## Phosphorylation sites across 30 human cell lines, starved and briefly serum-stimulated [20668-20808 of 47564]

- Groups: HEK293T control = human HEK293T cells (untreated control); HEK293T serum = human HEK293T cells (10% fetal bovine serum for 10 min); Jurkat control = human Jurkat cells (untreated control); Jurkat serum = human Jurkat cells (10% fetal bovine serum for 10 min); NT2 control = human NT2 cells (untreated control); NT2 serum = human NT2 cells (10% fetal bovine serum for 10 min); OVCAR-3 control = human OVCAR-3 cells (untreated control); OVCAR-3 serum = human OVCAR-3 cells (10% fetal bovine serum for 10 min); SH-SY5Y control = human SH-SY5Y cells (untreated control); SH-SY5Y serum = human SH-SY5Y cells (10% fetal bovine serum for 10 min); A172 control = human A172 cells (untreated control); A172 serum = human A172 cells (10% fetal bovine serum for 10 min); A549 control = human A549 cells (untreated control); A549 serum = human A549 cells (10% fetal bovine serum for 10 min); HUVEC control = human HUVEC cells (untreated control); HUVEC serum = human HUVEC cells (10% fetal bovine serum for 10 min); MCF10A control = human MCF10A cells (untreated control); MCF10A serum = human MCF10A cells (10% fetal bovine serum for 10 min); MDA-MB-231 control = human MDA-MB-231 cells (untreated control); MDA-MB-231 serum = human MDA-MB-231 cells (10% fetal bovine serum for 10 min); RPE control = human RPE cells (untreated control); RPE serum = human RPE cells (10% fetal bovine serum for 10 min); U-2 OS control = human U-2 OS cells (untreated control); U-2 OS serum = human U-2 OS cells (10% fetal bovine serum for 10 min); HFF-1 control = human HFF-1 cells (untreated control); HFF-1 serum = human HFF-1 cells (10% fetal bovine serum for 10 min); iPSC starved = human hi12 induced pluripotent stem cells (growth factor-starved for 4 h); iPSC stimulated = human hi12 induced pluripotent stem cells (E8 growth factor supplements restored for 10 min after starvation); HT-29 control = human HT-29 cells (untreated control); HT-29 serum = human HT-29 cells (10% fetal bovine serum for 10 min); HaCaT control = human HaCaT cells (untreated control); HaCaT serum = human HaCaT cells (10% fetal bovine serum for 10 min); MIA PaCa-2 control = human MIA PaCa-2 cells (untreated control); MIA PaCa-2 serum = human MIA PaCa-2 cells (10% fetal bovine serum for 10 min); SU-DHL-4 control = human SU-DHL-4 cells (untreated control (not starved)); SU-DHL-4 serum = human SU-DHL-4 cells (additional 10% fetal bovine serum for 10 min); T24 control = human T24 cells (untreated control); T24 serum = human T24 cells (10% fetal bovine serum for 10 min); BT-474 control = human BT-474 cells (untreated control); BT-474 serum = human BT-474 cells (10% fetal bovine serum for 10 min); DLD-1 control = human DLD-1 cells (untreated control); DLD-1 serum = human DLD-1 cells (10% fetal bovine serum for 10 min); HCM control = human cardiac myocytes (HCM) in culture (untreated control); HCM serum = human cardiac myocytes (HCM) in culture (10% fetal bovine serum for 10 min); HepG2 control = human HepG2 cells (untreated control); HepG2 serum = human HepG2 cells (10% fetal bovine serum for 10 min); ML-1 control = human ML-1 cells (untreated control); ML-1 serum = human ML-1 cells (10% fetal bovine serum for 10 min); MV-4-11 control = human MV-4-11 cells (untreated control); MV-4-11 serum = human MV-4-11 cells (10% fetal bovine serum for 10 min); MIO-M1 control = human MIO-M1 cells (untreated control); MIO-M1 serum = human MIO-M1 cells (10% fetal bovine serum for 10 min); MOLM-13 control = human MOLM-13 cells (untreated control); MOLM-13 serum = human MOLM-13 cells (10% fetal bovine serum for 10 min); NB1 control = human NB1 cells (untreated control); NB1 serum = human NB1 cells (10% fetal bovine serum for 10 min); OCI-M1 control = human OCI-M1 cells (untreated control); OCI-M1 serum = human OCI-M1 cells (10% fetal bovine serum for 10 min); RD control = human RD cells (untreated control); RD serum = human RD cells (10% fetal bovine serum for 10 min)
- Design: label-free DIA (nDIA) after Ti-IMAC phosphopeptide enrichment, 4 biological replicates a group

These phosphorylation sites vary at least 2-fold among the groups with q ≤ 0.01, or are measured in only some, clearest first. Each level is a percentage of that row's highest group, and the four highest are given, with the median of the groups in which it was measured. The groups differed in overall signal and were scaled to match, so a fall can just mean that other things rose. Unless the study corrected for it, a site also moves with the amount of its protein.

- RBL2 S688 (Retinoblastoma-like protein 2) [Q08999] — MV-4-11 serum (100), MV-4-11 control (93), MIA PaCa-2 serum (64), SU-DHL-4 serum (64), median of 38 (20)
- RPTOR S859 (Regulatory-associated protein of mTOR) [Q8N122] — SH-SY5Y control (100), SH-SY5Y serum (67), OVCAR-3 control (56), A172 control (53), median of 60 (18)
- CCDC9 S202 (Coiled-coil domain-containing protein 9) [Q9Y3X0] — HaCaT serum (100), MIA PaCa-2 serum (83), SU-DHL-4 control (69), SU-DHL-4 serum (58), median of 18 (22)
- SCRIB Y414 (Protein scribble homolog) [Q14160] — MOLM-13 control (100), MOLM-13 serum (83), OVCAR-3 control (18), Jurkat serum (18), median of 28 (4)
- WDR24 S470 (GATOR2 complex protein WDR24) [Q96S15] — MV-4-11 serum (100), MV-4-11 control (96), Jurkat control (37), MOLM-13 control (36), median of 16 (12)
- NF2 S518 (Merlin) [P35240] — HFF-1 control (100), HUVEC control (100), RPE control (81), MIA PaCa-2 serum (77), median of 56 (28)
- CDCA5 S83 (Sororin) [Q96FF9] — BT-474 serum (100), BT-474 control (75), T24 serum (35), T24 control (35), median of 48 (8)
- PDHA2 Y299 (Pyruvate dehydrogenase E1 component subunit alpha, testis-specific form, mitochondrial) [P29803] — OCI-M1 control (100), OCI-M1 serum (94), MV-4-11 serum (47), MV-4-11 control (46), median of 6 (46)
- TOPBP1 T298 (DNA topoisomerase 2-binding protein 1) [Q92547] — SU-DHL-4 serum (100), SU-DHL-4 control (75), NT2 control (60), NT2 serum (55), median of 22 (28)
- TCOF1 S734 (Treacle protein) [Q13428] — HaCaT serum (100), Jurkat control (61), MV-4-11 serum (57), Jurkat serum (51), median of 16 (39)
- ZNF592 S334 (Zinc finger protein 592) [Q92610] — HT-29 serum (100), HT-29 control (84), T24 control (41), DLD-1 control (34), median of 46 (12)
- CDCA3 S29 (Cell division cycle-associated protein 3) [Q99618] — NT2 serum (100), NT2 control (82), MDA-MB-231 control (61), OCI-M1 control (54), median of 22 (10)
- SRRM2 S431 (Serine/arginine repetitive matrix protein 2) [Q9UQ35] — MIA PaCa-2 control (100), MCF10A control (85), MIA PaCa-2 serum (77), SH-SY5Y serum (76), median of 36 (45)
- HAX1 S68 (HCLS1-associated protein X-1) [O00165] — OCI-M1 serum (100), OCI-M1 control (64), MIA PaCa-2 serum (58), OVCAR-3 serum (46), median of 42 (17)
- MATR3 S164 (Matrin-3) [P43243] — SU-DHL-4 control (100), SU-DHL-4 serum (99), NT2 control (71), NT2 serum (70), median of 60 (19)
- TRIP11 S464 (Thyroid receptor-interacting protein 11) [Q15643] — DLD-1 serum (100), DLD-1 control (64), BT-474 serum (42), MOLM-13 serum (39), median of 36 (12)
- PRAG1 S53 (Inactive tyrosine-protein kinase PRAG1) [Q86YV5] — ML-1 control (100), ML-1 serum (77), A549 control (75), A549 serum (41), median of 46 (13)
- HSPA12B S25 (Heat shock 70 kDa protein 12B) [Q96MM6] — HUVEC control (100), HUVEC serum (91), NT2 control (7), NT2 serum (5), median of 8 (4)
- BACH2 S367 (Transcription regulator protein BACH2) [Q9BYV9] — SU-DHL-4 control (100), SU-DHL-4 serum (89), SH-SY5Y control (2), SH-SY5Y serum (<1), median of 6 (<1)
- CEP350 S2460 (Centrosome-associated protein 350) [Q5VT06] — MV-4-11 serum (100), HaCaT control (96), NB1 control (93), MV-4-11 control (92), median of 60 (33)
- ZFP91 S83 (E3 ubiquitin-protein ligase ZFP91) [Q96JP5] — HT-29 control (100), HT-29 serum (96), T24 control (94), MCF10A control (90), median of 58 (57)
- HECW2 Y21 (E3 ubiquitin-protein ligase HECW2) [Q9P2P5] — HFF-1 serum (100), RPE serum (36), RPE control (27), HFF-1 control (25), median of 12 (8)
- NCOR1 S1977 (Nuclear receptor corepressor 1) [O75376] — A549 serum (100), A549 control (92), MV-4-11 serum (78), MV-4-11 control (77), median of 60 (23)
- ZC3HAV1 T393 (Zinc finger CCCH-type antiviral protein 1) [Q7Z2W4] — RD control (100), RD serum (86), OCI-M1 serum (43), OCI-M1 control (40), median of 30 (20)
- CBX6 T282 (Chromobox protein homolog 6) [O95503] — MV-4-11 serum (100), MV-4-11 control (92), HCM serum (73), HCM control (66), median of 30 (8)
- SYTL5 T247 (Synaptotagmin-like protein 5) [Q8TDW5] — BT-474 serum (100), BT-474 control (99), ML-1 control (58), ML-1 serum (32), median of 18 (15)
- BRCA1 S753 (Breast cancer type 1 susceptibility protein) [P38398] — SU-DHL-4 control (100), SU-DHL-4 serum (95), SH-SY5Y control (49), NT2 control (30), median of 20 (8)
- TICRR S1026 (Treslin) [Q7Z2Z1] — HEK293T serum (100), HEK293T control (97), RD serum (50), MIO-M1 serum (50), median of 44 (14)
- SETD1B S1031 (Histone-lysine N-methyltransferase SETD1B) [Q9UPS6] — Jurkat control (100), Jurkat serum (53), RPE serum (35), SU-DHL-4 serum (23), median of 20 (6)
- TASOR S1107 (Protein TASOR) [Q9UK61] — A172 control (100), A172 serum (90), HUVEC control (79), SH-SY5Y control (62), median of 38 (13)
- DUS3L S277 (tRNA-dihydrouridine(47) synthase [NAD(P)(+)]-like) [Q96G46] — MOLM-13 serum (100), MOLM-13 control (99), HEK293T control (97), MV-4-11 serum (95), median of 54 (41)
- PRKD3 S213 (Serine/threonine-protein kinase D3) [O94806] — SU-DHL-4 control (100), SU-DHL-4 serum (80), HFF-1 control (47), HUVEC control (40), median of 60 (21)
- ZNF518A S758 (Zinc finger protein 518A) [Q6AHZ1] — OCI-M1 serum (100), OCI-M1 control (81), DLD-1 serum (79), U-2 OS serum (62), median of 22 (15)
- OGFR S637 (Opioid growth factor receptor) [Q9NZT2] — HaCaT serum (100), HaCaT control (89), MDA-MB-231 serum (85), T24 control (78), median of 60 (36)
- STIM1 S575 (Stromal interaction molecule 1) [Q13586] — HFF-1 control (100), HaCaT control (81), MIO-M1 control (75), HepG2 control (68), median of 60 (27)
- TMEM115 T329 (Transmembrane protein 115) [Q12893] — NB1 control (100), A172 control (95), T24 control (92), NB1 serum (91), median of 60 (45)
- USP28 S375 (Ubiquitin carboxyl-terminal hydrolase 28) [Q96RU2] — HaCaT serum (100), MV-4-11 serum (78), RD serum (66), MV-4-11 control (58), median of 42 (14)
- C1orf226 S198 (Uncharacterized protein C1orf226) [A1L170] — HFF-1 control (100), HUVEC serum (96), HUVEC control (95), HFF-1 serum (88), median of 28 (28)
- PRKDC T2647 (DNA-dependent protein kinase catalytic subunit) [P78527] — ML-1 serum (100), MIA PaCa-2 serum (90), ML-1 control (86), HepG2 serum (81), median of 60 (30)
- CLMP T359 (CXADR-like membrane protein) [Q9H6B4] — HCM control (100), HFF-1 control (80), HCM serum (45), RPE control (38), median of 16 (10)
- PHC3 S616 (Polyhomeotic-like protein 3) [Q8NDX5] — HFF-1 control (100), A172 control (92), A172 serum (90), HFF-1 serum (78), median of 56 (45)
- KPNA6 S6 (Importin subunit alpha-7) [O60684] — NT2 control (100), NT2 serum (66), HEK293T control (65), T24 control (51), median of 60 (24)
- ZNF526 S190 (Zinc finger protein 526) [Q8TF50] — HT-29 serum (100), Jurkat control (95), MOLM-13 serum (84), MCF10A control (56), median of 22 (20)
- PGRMC2 S90 (Membrane-associated progesterone receptor component 2) [O15173] — ML-1 control (100), ML-1 serum (99), HepG2 serum (86), HepG2 control (76), median of 60 (19)
- PACS1 S411 (Phosphofurin acidic cluster sorting protein 1) [Q6VY07] — HFF-1 control (100), HFF-1 serum (77), A172 serum (64), RPE control (59), median of 52 (22)
- SP110 S244 (Sp110 nuclear body protein) [Q9HB58] — OCI-M1 serum (100), MDA-MB-231 serum (89), RD serum (85), A172 serum (82), median of 58 (33)
- USP34 S2127 (Ubiquitin carboxyl-terminal hydrolase 34) [Q70CQ2] — SU-DHL-4 serum (100), SU-DHL-4 control (73), HepG2 serum (11), A172 control (9), median of 16 (6)
- PHF3 T1034 (PHD finger protein 3) [Q92576] — HCM serum (100), HCM control (83), HT-29 serum (31), DLD-1 serum (29), median of 18 (11)
- BTF3 S173 (Transcription factor BTF3) [P20290] — MDA-MB-231 serum (100), HCM serum (84), HaCaT serum (79), MCF10A control (77), median of 60 (16)
- ZNF318 S1243 (Zinc finger protein 318) [Q5VUA4] — SU-DHL-4 control (100), SU-DHL-4 serum (92), MCF10A control (50), HEK293T control (48), median of 60 (28)
- TOP2A S1354 (DNA topoisomerase 2-alpha) [P11388] — SU-DHL-4 serum (100), SU-DHL-4 control (78), Jurkat control (9), Jurkat serum (8), median of 14 (3)
- TJAP1 S449 (Tight junction-associated protein 1) [Q5JTD0] — HaCaT control (100), NB1 control (81), RD serum (72), OCI-M1 serum (65), median of 42 (20)
- AHNAK S5769 (Neuroblast differentiation-associated protein AHNAK) [Q09666] — MIO-M1 serum (100), HCM control (86), HFF-1 control (79), HCM serum (58), median of 16 (22)
- SCYL2 S677 (SCY1-like protein 2) [Q6P3W7] — MIO-M1 serum (100), OVCAR-3 serum (89), HaCaT serum (82), ML-1 serum (81), median of 60 (29)
- HRC S333 (Sarcoplasmic reticulum histidine-rich calcium-binding protein) [P23327] — RD serum (100), RD control (80), HepG2 control (9), HepG2 serum (7), median of 6 (7)
- PLEKHA5 S809 (Pleckstrin homology domain-containing family A member 5) [Q9HAU0] — iPSC stimulated (100), NT2 serum (88), MDA-MB-231 control (45), iPSC starved (44), median of 30 (11)
- CD2AP S380 (CD2-associated protein) [Q9Y5K6] — iPSC starved (100), OVCAR-3 control (45), DLD-1 control (44), iPSC stimulated (38), median of 14 (14)
- TLK1 S743 (Serine/threonine-protein kinase tousled-like 1) [Q9UKI8] — MOLM-13 serum (100), MOLM-13 control (82), HCM control (78), MV-4-11 control (77), median of 34 (36)
- WWC1 T912 (Protein KIBRA) [Q8IX03] — A549 serum (100), A549 control (87), HT-29 serum (11), DLD-1 control (10), median of 12 (3)
- CCDC6 S359 (Coiled-coil domain-containing protein 6) [Q16204] — HaCaT control (100), OVCAR-3 control (98), BT-474 control (93), BT-474 serum (84), median of 14 (49)
- WEE1 S127 (Wee1-like protein kinase) [P30291] — HFF-1 serum (100), MV-4-11 control (69), MV-4-11 serum (64), HT-29 serum (63), median of 20 (22)
- DGCR8 S95 (Microprocessor complex subunit DGCR8) [Q8WYQ5] — NT2 serum (100), iPSC stimulated (98), NT2 control (98), SU-DHL-4 control (96), median of 58 (60)
- SLK S354 (STE20-like serine/threonine-protein kinase) [Q9H2G2] — RPE control (100), MIA PaCa-2 serum (93), MIA PaCa-2 control (88), RPE serum (82), median of 34 (9)
- NCOR1 S1758 (Nuclear receptor corepressor 1) [O75376] — MIO-M1 control (100), SU-DHL-4 serum (87), BT-474 serum (82), MV-4-11 control (75), median of 42 (44)
- BBX S844 (HMG box transcription factor BBX) [Q8WY36] — T24 control (100), HT-29 serum (75), HT-29 control (74), MCF10A control (63), median of 60 (35)
- MAP2K2 S76 (Dual specificity mitogen-activated protein kinase kinase 2) [P36507] — MOLM-13 serum (100), MOLM-13 control (68), OCI-M1 serum (9), MIA PaCa-2 control (6), median of 12 (4)
- ARID1B S585 (AT-rich interactive domain-containing protein 1B) [Q8NFD5] — SU-DHL-4 control (100), SU-DHL-4 serum (82), NB1 serum (82), NB1 control (81), median of 58 (39)
- TKT S256 (Transketolase) [P29401] — MCF10A control (100), MCF10A serum (95), A549 serum (74), A549 control (67), median of 48 (25)
- SRCIN1 S1155 (SRC kinase signaling inhibitor 1) [Q9C0H9] — BT-474 serum (100), BT-474 control (91), NB1 control (3), NB1 serum (2), median of 6 (2)
- SLC2A12 S244 (Solute carrier family 2, facilitated glucose transporter member 12) [Q8TD20] — U-2 OS serum (100), HFF-1 serum (99), HFF-1 control (70), OVCAR-3 serum (70), median of 16 (38)
- TAF3 S755 (Transcription initiation factor TFIID subunit 3) [Q5VWG9] — SU-DHL-4 control (100), HepG2 control (96), HepG2 serum (84), OCI-M1 control (79), median of 60 (41)
- PELP1 S86 (Proline-, glutamic acid- and leucine-rich protein 1) [Q8IZL8] — HepG2 serum (100), HepG2 control (89), NB1 control (60), NB1 serum (55), median of 54 (23)
- MAP4 S983 (Microtubule-associated protein 4) [P27816] — MIA PaCa-2 control (100), iPSC starved (66), iPSC stimulated (59), MIA PaCa-2 serum (46), median of 18 (2)
- ZNF512 S222 (Zinc finger protein 512) [Q96ME7] — SU-DHL-4 control (100), SU-DHL-4 serum (83), NB1 control (26), NB1 serum (15), median of 16 (6)
- EP300 T1909 (Histone acetyltransferase p300) [Q09472] — iPSC starved (100), iPSC stimulated (83), U-2 OS serum (55), U-2 OS control (53), median of 18 (18)
- RALGAPA1 S797 (Ral GTPase-activating protein subunit alpha-1) [Q6GYQ0] — HepG2 control (100), MCF10A control (87), HepG2 serum (78), SH-SY5Y control (71), median of 60 (27)
- SMG6 S874 (Telomerase-binding protein EST1A) [Q86US8] — MDA-MB-231 serum (100), HaCaT serum (79), MV-4-11 control (72), BT-474 serum (71), median of 48 (35)
- MDM1 S314 (Nuclear protein MDM1) [Q8TC05] — SU-DHL-4 control (100), SU-DHL-4 serum (71), Jurkat control (29), Jurkat serum (27), median of 36 (9)
- PDXK S285 (Pyridoxal kinase) [O00764] — A172 control (100), A549 control (89), A172 serum (74), A549 serum (70), median of 50 (22)
- DDI2 S106 (Protein DDI1 homolog 2) [Q5TDH0] — OVCAR-3 serum (100), HepG2 serum (66), OVCAR-3 control (65), HepG2 control (61), median of 60 (27)
- CHD8 S562 (Chromodomain-helicase-DNA-binding protein 8) [Q9HCK8] — SH-SY5Y serum (100), BT-474 control (92), NB1 control (87), Jurkat serum (87), median of 42 (20)
- HMBOX1 S187 (Homeobox-containing protein 1) [Q6NT76] — SU-DHL-4 serum (100), MOLM-13 serum (62), MOLM-13 control (54), SU-DHL-4 control (42), median of 16 (13)
- DNM2 S116 (Dynamin-2) [P50570] — MOLM-13 serum (100), MOLM-13 control (94), OCI-M1 serum (86), OCI-M1 control (84), median of 22 (10)
- RMI1 S388 (RecQ-mediated genome instability protein 1) [Q9H9A7] — T24 control (100), OVCAR-3 control (81), MDA-MB-231 serum (70), OVCAR-3 serum (69), median of 36 (28)
- TNIK S502 (TRAF2 and NCK-interacting protein kinase) [Q9UKE5] — HT-29 control (100), HT-29 serum (71), OVCAR-3 control (35), RD serum (33), median of 24 (5)
- ATG2B S495 (Autophagy-related protein 2 homolog B) [Q96BY7] — MDA-MB-231 serum (100), RPE control (75), HepG2 serum (75), MDA-MB-231 control (54), median of 14 (38)
- PIK3R1 Y467 (Phosphatidylinositol 3-kinase regulatory subunit alpha) [P27986] — OVCAR-3 serum (100), OVCAR-3 control (70), SU-DHL-4 serum (53), HFF-1 control (47), median of 20 (26)
- ICAM1 T521 (Intercellular adhesion molecule 1) [P05362] — OCI-M1 control (100), OCI-M1 serum (95), HepG2 control (63), HepG2 serum (61), median of 14 (14)
- CAMK2G S349 (Calcium/calmodulin-dependent protein kinase type II subunit gamma) [Q13555] — HT-29 control (100), ML-1 serum (95), ML-1 control (83), HCM control (80), median of 38 (26)
- CEP170B S1088 (Centrosomal protein of 170 kDa protein B) [Q9Y4F5] — HFF-1 serum (100), DLD-1 serum (90), MCF10A serum (43), MIA PaCa-2 control (43), median of 20 (15)
- ANAPC1 S362 (Anaphase-promoting complex subunit 1) [Q9H1A4] — T24 serum (100), OVCAR-3 control (80), MDA-MB-231 serum (80), T24 control (79), median of 36 (34)
- UTRN S2615 (Utrophin) [P46939] — HUVEC serum (100), HUVEC control (99), HFF-1 control (64), HFF-1 serum (50), median of 22 (18)
- TATDN2 S420 (3'-5' RNA nuclease TATDN2) [Q93075] — SU-DHL-4 control (100), HEK293T control (83), HEK293T serum (82), Jurkat serum (81), median of 58 (27)
- LEMD3 S7 (Inner nuclear membrane protein Man1) [Q9Y2U8] — MCF10A serum (100), MCF10A control (89), iPSC starved (88), iPSC stimulated (87), median of 44 (31)
- CEP192 S92 (Centrosomal protein of 192 kDa) [Q8TEP8] — DLD-1 control (100), DLD-1 serum (99), NT2 control (44), NT2 serum (42), median of 26 (13)
- ANKRD13D S552 and/or T556 (Ankyrin repeat domain-containing protein 13D) [Q6ZTN6] — HFF-1 serum (100), HFF-1 control (91), RPE control (90), BT-474 serum (86), median of 60 (36)
- FOXM1 T620 (Forkhead box protein M1) [Q08050] — Jurkat serum (100), Jurkat control (99), SH-SY5Y serum (93), OCI-M1 control (89), median of 42 (34)
- TCF25 S602 (Ribosome quality control complex subunit TCF25) [Q9BQ70] — MIO-M1 control (100), HCM serum (97), MIO-M1 serum (95), RPE serum (94), median of 60 (41)
- SMARCA1 S116 (SWI/SNF-related matrix-associated actin-dependent regulator of chromatin subfamily A member 1) [P28370] — HepG2 control (100), HepG2 serum (95), SH-SY5Y control (69), SH-SY5Y serum (67), median of 44 (37)
- ARHGAP17 S575 (Rho GTPase-activating protein 17) [Q68EM7] — T24 control (100), A172 control (82), A172 serum (79), NT2 control (76), median of 60 (46)
- FKBP15 S984 (FK506-binding protein 15) [Q5T1M5] — A549 control (100), NT2 serum (86), A172 control (64), OCI-M1 control (62), median of 44 (18)
- BRCA1 S1187 (Breast cancer type 1 susceptibility protein) [P38398] — U-2 OS serum (100), DLD-1 serum (86), DLD-1 control (80), U-2 OS control (77), median of 46 (31)
- FKBP3 S36 (Peptidyl-prolyl cis-trans isomerase FKBP3) [Q00688] — ML-1 serum (100), MDA-MB-231 serum (94), ML-1 control (92), A549 serum (87), median of 60 (45)
- ARHGAP27 S239 (Rho GTPase-activating protein 27) [Q6ZUM4] — MV-4-11 control (100), SU-DHL-4 serum (77), MV-4-11 serum (77), SU-DHL-4 control (52), median of 16 (12)
- MDFI S141 (MyoD family inhibitor) [Q99750] — HUVEC control (100), MCF10A control (78), HUVEC serum (73), MCF10A serum (72), median of 18 (29)
- CHAF1B S410 (Chromatin assembly factor 1 subunit B) [Q13112] — NT2 control (100), HEK293T control (95), HEK293T serum (92), Jurkat serum (90), median of 60 (49)
- TCF3 S379 (Transcription factor E2-alpha) [P15923] — SU-DHL-4 control (100), SU-DHL-4 serum (89), SH-SY5Y control (68), SH-SY5Y serum (62), median of 60 (24)
- SRRM2 S1878 and/or T1880 (Serine/arginine repetitive matrix protein 2) [Q9UQ35] — NT2 control (100), HEK293T control (92), SU-DHL-4 control (65), SH-SY5Y control (64), median of 60 (25)
- PNN S66 (Pinin) [Q9H307] — HT-29 serum (100), MV-4-11 control (99), MCF10A serum (97), T24 serum (93), median of 60 (41)
- KIF26B T172 (Kinesin-like protein KIF26B) [Q2KJY2] — NB1 control (100), NB1 serum (82), SH-SY5Y control (15), SH-SY5Y serum (11), median of 8 (4)
- AKAP13 S983 (A-kinase anchor protein 13) [Q12802] — A549 control (100), A549 serum (96), HaCaT control (80), HaCaT serum (73), median of 60 (26)
- KRTCAP2 T124 (Dolichyl-diphosphooligosaccharide--protein glycosyltransferase subunit KCP2) [Q8N6L1] — DLD-1 serum (100), T24 control (90), DLD-1 control (85), MIO-M1 serum (60), median of 58 (36)
- KIZ S317 and/or S321 (Centrosomal protein kizuna) [Q2M2Z5] — MOLM-13 control (100), MOLM-13 serum (97), MV-4-11 serum (92), MV-4-11 control (86), median of 60 (37)
- HNRNPA2B1 S85 (Heterogeneous nuclear ribonucleoproteins A2/B1) [P22626] — SU-DHL-4 serum (100), SU-DHL-4 control (97), HEK293T serum (70), HEK293T control (56), median of 60 (25)
- AXIN1 S581 (Axin-1) [O15169] — HepG2 serum (100), HepG2 control (65), ML-1 serum (32), HaCaT control (31), median of 34 (10)
- TDRD3 S489 (Tudor domain-containing protein 3) [Q9H7E2] — HEK293T control (100), HFF-1 serum (79), HFF-1 control (76), MCF10A serum (69), median of 42 (32)
- ZBTB18 S321 (Zinc finger and BTB domain-containing protein 18) [Q99592] — NB1 serum (100), SH-SY5Y serum (53), NB1 control (41), MIO-M1 serum (38), median of 20 (7)
- KIAA0586 S822 (Protein TALPID3) [Q9BVV6] — RD control (100), RD serum (97), U-2 OS serum (40), MDA-MB-231 serum (39), median of 22 (13)
- SCAMP2 S319 (Secretory carrier-associated membrane protein 2) [O15127] — HCM serum (100), MV-4-11 control (93), HCM control (87), HFF-1 serum (75), median of 56 (18)
- CSPP1 S904 (Centrosome and spindle pole-associated protein 1) [Q1MSJ5] — RD control (100), RD serum (75), SH-SY5Y control (45), HEK293T control (44), median of 18 (15)
- PKM Y175 (Pyruvate kinase PKM) [P14618] — MV-4-11 serum (100), MV-4-11 control (91), A549 control (87), MOLM-13 serum (80), median of 60 (21)
- AUTS2 S1198 (Autism susceptibility gene 2 protein) [Q8WXX7] — SH-SY5Y control (100), SH-SY5Y serum (87), iPSC starved (72), iPSC stimulated (64), median of 22 (30)
- MZF1 S8 (Myeloid zinc finger 1) [P28698] — MV-4-11 control (100), MCF10A control (91), HT-29 control (79), HT-29 serum (70), median of 16 (21)
- WDCP S690 (WD repeat and coiled-coil-containing protein) [Q9H6R7] — RD serum (100), RD control (99), SH-SY5Y control (97), NT2 control (92), median of 60 (43)
- DICER1 S643 (Endoribonuclease Dicer) [Q9UPY3] — HepG2 serum (100), HepG2 control (75), MOLM-13 control (16), MV-4-11 serum (13), median of 10 (6)
- SRSF12 S227 (Serine/arginine-rich splicing factor 12) [Q8WXF0] — HEK293T control (100), SH-SY5Y control (68), SH-SY5Y serum (45), HEK293T serum (28), median of 14 (7)
- SYNE1 S6175 (Nesprin-1) [Q8NF91] — HUVEC control (100), HUVEC serum (61), SU-DHL-4 control (27), Jurkat serum (24), median of 10 (15)
- LTBP4 S1152 (Latent-transforming growth factor beta-binding protein 4) [Q8N2S1] — NB1 control (100), NB1 serum (84), OCI-M1 serum (57), OCI-M1 control (45), median of 20 (12)
- PRRC2B S745 (Protein PRRC2B) [Q5JSZ5] — RD control (100), DLD-1 serum (100), RD serum (99), DLD-1 control (76), median of 42 (27)
- TLK2 S686 (Serine/threonine-protein kinase tousled-like 2) [Q86UE8] — Jurkat control (100), Jurkat serum (64), SU-DHL-4 control (63), SU-DHL-4 serum (49), median of 40 (11)
- TRAPPC10 S708 (Trafficking protein particle complex subunit 10) [P48553] — HFF-1 serum (100), HUVEC serum (76), MCF10A serum (54), OVCAR-3 control (49), median of 60 (17)
- GULP1 T16 (PTB domain-containing engulfment adapter protein 1) [Q9UBP9] — iPSC stimulated (100), iPSC starved (71), RD serum (52), RD control (37), median of 14 (9)
- TP53BP1 S630 (TP53-binding protein 1) [Q12888] — ML-1 control (100), RPE control (78), HUVEC control (76), ML-1 serum (63), median of 58 (23)
- GORASP2 T433 (Golgi reassembly-stacking protein 2) [Q9H8Y8] — MIA PaCa-2 serum (100), HaCaT serum (78), BT-474 serum (76), HT-29 serum (69), median of 50 (20)
- ZBTB21 S605 (Zinc finger and BTB domain-containing protein 21) [Q9ULJ3] — BT-474 control (100), BT-474 serum (84), NT2 control (57), HEK293T control (46), median of 48 (16)
- CTTN S447 (Src substrate cortactin) [Q14247] — RPE serum (100), A172 control (93), OCI-M1 serum (52), OCI-M1 control (50), median of 36 (22)
- NAB1 S403 (NGFI-A-binding protein 1) [Q13506] — OVCAR-3 serum (100), MCF10A serum (93), MCF10A control (65), ML-1 serum (56), median of 22 (23)
- PRKD2 Y717 (Serine/threonine-protein kinase D2) [Q9BZL6] — SU-DHL-4 serum (100), NB1 serum (73), SU-DHL-4 control (70), MIO-M1 serum (63), median of 44 (8)
- TAF3 S301 (Transcription initiation factor TFIID subunit 3) [Q5VWG9] — Jurkat serum (100), Jurkat control (94), NT2 control (84), HEK293T control (80), median of 60 (27)
- WDHD1 S853 (WD repeat and HMG-box DNA-binding protein 1) [O75717] — T24 control (100), iPSC stimulated (98), iPSC starved (77), U-2 OS control (75), median of 38 (19)
- PSMF1 S252 (Proteasome inhibitor PI31 subunit) [Q92530] — OCI-M1 serum (100), OCI-M1 control (72), Jurkat serum (70), T24 serum (63), median of 34 (15)